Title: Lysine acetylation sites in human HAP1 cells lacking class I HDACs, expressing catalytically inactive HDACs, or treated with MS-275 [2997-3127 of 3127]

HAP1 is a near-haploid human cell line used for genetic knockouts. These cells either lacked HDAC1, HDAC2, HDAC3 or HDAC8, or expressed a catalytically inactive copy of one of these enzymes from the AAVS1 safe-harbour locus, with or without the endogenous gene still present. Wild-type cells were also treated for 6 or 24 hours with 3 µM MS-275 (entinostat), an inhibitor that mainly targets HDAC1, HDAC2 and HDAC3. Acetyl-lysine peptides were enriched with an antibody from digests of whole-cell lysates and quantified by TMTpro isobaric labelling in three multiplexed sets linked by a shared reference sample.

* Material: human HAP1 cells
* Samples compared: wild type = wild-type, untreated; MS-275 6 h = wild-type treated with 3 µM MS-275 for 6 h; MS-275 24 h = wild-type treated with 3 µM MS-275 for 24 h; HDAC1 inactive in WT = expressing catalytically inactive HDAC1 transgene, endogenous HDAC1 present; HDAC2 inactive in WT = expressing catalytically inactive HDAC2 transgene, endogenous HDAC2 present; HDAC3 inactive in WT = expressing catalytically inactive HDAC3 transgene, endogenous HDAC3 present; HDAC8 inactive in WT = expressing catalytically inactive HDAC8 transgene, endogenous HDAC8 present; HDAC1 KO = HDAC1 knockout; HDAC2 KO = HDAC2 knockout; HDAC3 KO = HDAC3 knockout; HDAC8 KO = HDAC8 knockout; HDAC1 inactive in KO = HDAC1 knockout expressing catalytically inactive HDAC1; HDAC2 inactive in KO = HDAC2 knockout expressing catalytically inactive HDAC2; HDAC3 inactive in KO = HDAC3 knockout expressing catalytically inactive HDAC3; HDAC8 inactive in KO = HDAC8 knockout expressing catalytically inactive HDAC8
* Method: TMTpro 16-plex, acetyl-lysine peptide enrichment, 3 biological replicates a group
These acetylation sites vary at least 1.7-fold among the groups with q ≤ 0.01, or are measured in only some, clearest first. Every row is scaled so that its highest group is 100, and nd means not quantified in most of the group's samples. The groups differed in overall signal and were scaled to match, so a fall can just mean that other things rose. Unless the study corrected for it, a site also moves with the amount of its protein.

Gene name,Residue,Accession,wild type,MS-275 6 h,MS-275 24 h,HDAC1 inactive in WT,HDAC2 inactive in WT,HDAC3 inactive in WT,HDAC8 inactive in WT,HDAC1 KO,HDAC2 KO,HDAC3 KO,HDAC8 KO,HDAC1 inactive in KO,HDAC2 inactive in KO,HDAC3 inactive in KO,HDAC8 inactive in KO
PAXBP1,K377,Q9Y5B6,69,61,56,63,67,87,83,66,63,92,72,70,86,100,83
LACTB,K274,P83111,62,71,69,59,73,64,90,90,70,65,100,53,53,55,81
UBN2,K1068,Q6ZU65,62,59,70,75,83,71,67,54,65,76,52,79,100,81,77
TCEA1,K29,P23193,76,76,72,61,74,77,79,84,85,100,74,56,58,87,66
ERCC3,K171,P19447,66,62,100,76,84,89,77,65,55,83,73,66,97,89,80
NPEPPS,K48,P55786,81,64,65,100,94,69,90,60,62,55,66,79,90,60,79
CCT4,K489,P50991,100,91,92,68,70,81,84,87,89,68,75,64,64,55,71
SLK,K691,Q9H2G2,76,67,73,82,83,70,60,53,55,75,68,82,100,77,64
EP300,K14,Q09472,77,66,56,86,86,84,68,63,53,87,62,80,100,91,82
ALG8,K304,Q9BVK2,65,70,65,58,65,52,77,100,89,70,76,59,65,68,63
PNO1,K56,Q9NRX1,86,72,84,84,76,100,72,72,57,97,75,67,90,99,92
TSR2,K128,Q969E8,100,76,63,95,85,90,78,62,50,91,65,67,69,97,80
EP300,K1704,Q09472,89,67,53,86,89,92,77,62,56,87,66,75,100,94,82
SHLD2,K400,Q86V20,85,83,69,83,80,81,59,66,54,76,66,70,100,88,74
BAZ1B,K175,Q9UIG0,85,71,57,77,79,100,72,67,61,75,66,74,74,82,80
RSF1,K297,Q96T23,69,57,55,82,74,78,87,60,60,79,69,90,100,93,82
HACD3,K319,Q9P035,63,74,65,58,63,73,92,93,100,75,88,65,57,67,77
CDC37,K135,Q16543,87,78,82,71,62,98,67,71,65,100,70,55,73,95,79
SUZ12,K5,Q15022,78,72,98,93,80,94,64,66,56,79,62,85,100,81,72
RPL35,K25,P42766,88,89,89,72,71,78,82,91,81,86,100,60,54,71,71
ZNF652,K135,Q9Y2D9,78,65,64,93,78,80,74,56,55,88,66,85,91,100,79
DNAJA1,K338,P31689,80,79,70,68,71,87,90,85,74,100,98,57,67,77,72
BORA,K141,Q6PGQ7,88,73,71,80,73,84,60,66,49,100,68,59,89,88,91
POP1,K354,Q99575,68,56,72,58,74,87,62,66,54,65,62,71,59,100,83
DAXX,K512,Q9UER7,74,75,64,91,81,88,72,63,56,83,62,96,100,99,76
NAA15,K543,Q9BXJ9,59,63,63,57,66,80,59,67,61,100,69,60,60,79,66
H1-4,K63,P10412,91,86,100,79,79,66,81,81,85,53,75,74,80,57,58
EP300,K981,Q09472,82,67,56,93,91,100,81,64,59,90,72,81,99,95,88
RBBP6,K232,Q7Z6E9,73,70,52,69,67,79,68,69,61,91,67,64,78,100,77
PATZ1,K475,Q9HBE1,72,67,53,66,69,75,67,69,65,100,72,77,86,95,78
THRAP3,K401,Q9Y2W1,58,58,62,64,62,71,71,62,69,79,63,72,73,100,68
TK1,K220,P04183,92,83,82,90,81,93,67,78,54,90,67,62,100,90,85
BICRA,K362,Q9NZM4,68,68,50,67,63,65,63,60,56,85,62,68,88,100,69
DHX38,K521,Q92620,76,73,82,78,85,89,66,62,67,73,55,86,100,87,78
KMT2C,K1832,Q8NEZ4,60,61,56,79,84,79,59,64,53,68,54,74,100,76,75
NNT,K1079,Q13423,64,67,64,60,62,61,100,78,79,53,67,77,78,65,63
GTF2F2,K42,P13984,72,58,81,71,74,71,60,60,54,71,63,74,100,78,79
RSBN1L,K43,Q6PCB5,66,59,54,84,74,65,63,62,60,61,66,74,100,69,66
ZNF319,K456,Q9P2F9,81,64,60,88,76,92,74,59,57,96,61,81,86,100,79
NCOA6,K1322,Q14686,70,59,51,80,73,76,64,60,52,74,65,97,100,82,68
GPATCH8,K621,Q9UKJ3,77,65,53,75,72,76,63,61,58,77,59,84,100,83,76
ATAD5,K570,Q96QE3,83,72,60,79,73,90,67,68,52,67,66,82,100,87,78
KDM6A,K23,O15550,72,60,52,86,86,100,70,57,58,81,67,91,90,87,74
HSPH1,K850,Q92598,78,77,67,59,67,91,84,79,62,88,74,54,73,100,79
FHL1,K30,Q13642,76,58,89,100,94,60,84,65,87,55,75,98,71,63,50
RNF220,K140,Q5VTB9,67,76,83,93,84,84,59,56,59,82,57,85,100,89,66
TRIP12,K158,Q14669,83,66,55,53,63,91,68,77,67,74,78,64,78,100,95
SRRM1,K140,Q8IYB3,69,71,79,72,63,92,56,71,66,92,65,67,91,100,83
KNL1,K830,Q8NG31,68,64,56,71,75,60,63,69,56,74,73,71,100,82,73
MAP4,K847,P27816,100,73,84,83,67,92,67,70,52,81,77,71,77,79,83
CYB5R3,K115,P00387,64,77,100,61,59,52,78,69,84,61,63,64,65,57,65
RAPH1,K814,Q70E73,77,74,60,80,74,74,71,59,55,67,57,73,100,72,66
ACSS2,K418,Q9NR19,81,64,83,94,95,89,100,53,61,65,86,76,92,84,75
LRBA,K1465,P50851,74,75,86,92,100,64,68,75,84,56,75,80,85,66,79
MAT2A,K53,P31153,97,90,86,100,93,82,92,84,75,82,93,78,86,57,88
PPP4R3B,K678,Q5MIZ7,73,62,58,78,82,83,63,64,54,75,67,66,100,87,76
VPS35,K555,Q96QK1,90,72,73,82,91,62,100,79,79,53,86,91,74,54,65
NCOA2,K78,Q15596,86,68,52,92,88,74,70,62,55,62,73,85,100,71,82
TFAP2C,K440,Q92754,100,88,60,87,87,71,83,68,53,56,62,75,76,61,77
ATRX,K866,P46100,67,79,100,85,74,79,70,60,68,59,52,90,76,75,73
ALMS1,K1623,Q8TCU4,100,80,76,74,78,98,85,71,54,96,72,66,92,84,74
RPL6,K5,Q02878,84,77,75,57,61,79,73,70,71,86,76,58,61,100,77
BRD4,K1111,O60885,77,68,52,76,70,68,72,69,62,82,80,67,73,100,75
SPTBN1,K784,Q01082,76,77,89,75,69,64,85,80,100,66,70,80,85,55,71
RACK1,K172,P63244,90,87,87,84,77,77,100,95,87,57,96,78,70,54,87
KNL1,K408,Q8NG31,74,77,69,77,77,92,65,65,56,79,63,68,87,100,73
SUB1,K53,P53999,82,73,70,84,81,61,64,63,55,54,56,75,100,70,67
GPX7,K130,Q96SL4,73,76,68,66,74,55,77,80,100,60,62,67,55,57,72
EIF4EBP1,K69,Q13541,98,99,80,100,90,85,68,67,87,85,57,75,70,82,56
PMS2,K210,P54278,92,78,100,91,92,74,79,59,64,58,67,94,91,79,89
MDH2,K203,P40926,81,100,78,83,71,73,68,72,85,57,70,83,76,71,68
MAML1,K822,Q92585,80,61,53,87,85,73,72,63,57,92,70,76,88,100,80
UBXN7,K133,O94888,79,74,66,84,81,85,60,58,61,80,55,76,100,76,80
RNF40,K517,O75150,75,67,58,79,80,91,68,65,57,87,69,80,89,100,93
RBM33,K23,Q96EV2,55,64,61,67,68,70,100,61,67,74,76,77,67,66,66
SNW1,K170,Q13573,81,75,61,79,76,86,72,67,56,77,67,75,100,92,77
EP300,K1006,Q09472,70,64,56,84,86,82,69,56,53,77,65,78,100,83,83
HNRNPC,K204,P07910,81,81,74,65,68,60,82,93,100,77,81,72,56,71,73
PHF20L1,K824,A8MW92,83,74,54,90,89,92,76,79,71,66,80,83,100,80,85
RSBN1L,K774,Q6PCB5,71,67,57,82,81,78,67,62,66,62,84,92,100,71,75
SRSF5,K143,Q13243,83,80,69,74,70,74,77,90,100,76,69,70,56,68,75
PDLIM2,K282,Q96JY6,78,64,62,73,60,83,71,80,57,78,81,99,91,100,84
EXOSC9,K419,Q06265,99,84,94,100,90,99,85,65,57,65,69,79,88,73,73
BAG3,K354,O95817,90,82,96,100,98,84,71,56,60,63,59,84,88,68,66
KIAA1143,K36,Q96AT1,82,67,57,97,84,65,71,56,60,61,60,80,100,58,65
RBM14,K135,Q96PK6,66,57,64,69,69,72,63,64,56,77,63,68,78,100,70
TRIM33,K769,Q9UPN9,77,76,69,92,80,73,69,63,60,75,53,86,100,84,78
KHSRP,K87,Q92945,78,74,54,76,72,84,64,69,63,89,73,71,98,100,84
DCAF4,K360,Q8WV16,74,65,100,73,70,73,64,59,53,80,62,70,85,85,82
XRCC5,K565,P13010,82,69,54,79,79,89,69,66,60,83,68,74,100,91,84
CZIB,K55,Q9NWV4,89,81,89,88,88,77,69,64,57,82,61,72,100,83,74
ZC3H11A,K595,O75152,71,61,55,71,71,76,68,56,55,82,65,72,86,100,76
TRAPPC11,K113,Q7Z392,80,96,86,83,97,72,100,83,99,66,90,84,85,57,77
TASP1,K24,Q9H6P5,70,56,63,79,76,65,64,60,60,68,65,77,100,79,72
MCRS1,K123,Q96EZ8,69,66,63,79,68,100,62,65,57,82,61,79,98,96,77
CIZ1,K260,Q9ULV3,64,63,60,78,71,87,55,58,55,68,54,75,100,77,64
SLTM,K1024,Q9NWH9,75,59,77,78,79,85,85,55,63,79,61,94,95,100,75
SPINDOC,K212,Q9BUA3,61,72,76,75,75,64,58,61,56,63,66,73,100,71,64
ARID1A,K1612,O14497,77,78,57,85,73,82,71,69,63,99,73,77,98,100,81
RNPC3,K364,Q96LT9,72,58,58,72,70,92,66,76,65,85,64,78,100,85,86
THOC2,K1099,Q8NI27,66,64,57,58,66,72,82,85,89,96,81,89,79,100,97
SLAIN2,K459,Q9P270,73,75,80,70,74,79,70,63,61,56,65,79,100,64,74
SF3B2,K519,Q13435,67,63,59,76,70,100,70,59,57,70,66,80,76,77,80
MED1,K1529,Q15648,72,62,74,81,83,84,78,56,58,77,67,97,100,89,83
CDK1,K33,P06493,90,74,82,75,80,92,74,64,56,85,75,60,72,100,78
WRN,K493,Q14191,66,62,55,67,65,71,61,66,60,70,66,67,100,71,81
TKT,K538,P29401,87,84,93,68,61,58,79,100,93,57,77,70,66,58,69
KDSR,K324,Q06136,65,67,74,68,68,77,100,83,93,72,75,80,58,68,62
WDHD1,K1120,O75717,78,71,57,82,75,73,74,71,65,76,74,76,100,84,80
RBM27,K891,Q9P2N5,75,82,84,77,76,89,56,63,58,85,59,69,98,100,73
AFDN,K1807,P55196,75,79,77,78,79,74,64,62,55,63,62,65,100,72,69
FAHD1,K110,Q6P587,74,90,84,84,78,67,89,75,100,55,84,83,98,62,84
PDS5A,K1211,Q29RF7,63,70,62,83,78,91,62,62,58,67,62,72,100,76,76
KMT2C,K3215,Q8NEZ4,70,68,62,77,81,78,58,56,56,67,59,90,100,84,70
MAP1B,K2196,P46821,72,81,93,86,68,100,72,66,56,89,74,65,80,93,84
ESF1,K138,Q9H501,81,68,60,75,70,92,67,68,55,94,73,67,92,100,90
NUP153,K1120,P49790,77,68,63,72,74,100,71,73,56,79,69,66,82,84,71
CASP8AP2,K1171,Q9UKL3,75,69,69,78,72,94,66,70,57,84,77,79,100,89,86
OGDH,K961,Q02218,79,82,75,72,70,70,80,89,77,64,100,81,74,58,70
TCOF1,K1273,Q13428,71,100,80,63,57,79,63,76,72,89,58,73,72,94,86
CENPU,K156,Q71F23,61,64,66,69,69,68,61,62,57,75,66,75,100,75,68
KMT2D,K3079,O14686,83,74,58,84,82,90,76,74,61,87,77,86,100,96,80
DPY30,K40,Q9C005,66,60,56,70,64,84,69,58,63,79,63,82,100,93,83
PTMS,K4,P20962,80,70,58,92,84,66,81,56,68,56,73,87,100,63,73
CNOT3,K175,O75175,100,78,65,76,61,63,73,80,98,69,65,56,66,59,72
KMT2D,K4432,O14686,83,84,57,76,79,80,77,69,58,93,72,82,93,100,90
ZNF121,K226,P58317,60,67,59,57,68,66,65,75,81,100,68,72,80,99,76
HMCN1,K1695,Q96RW7,88,80,69,76,71,97,74,75,57,80,75,75,85,100,85
MKI67,K3177,P46013,89,70,90,80,79,100,70,70,59,57,64,66,71,65,71
PCLAF,K78,Q15004,88,90,85,99,88,89,94,100,86,71,95,88,84,58,93
SHMT2,K95,P34897,66,69,57,68,66,100,68,65,64,84,76,76,73,78,65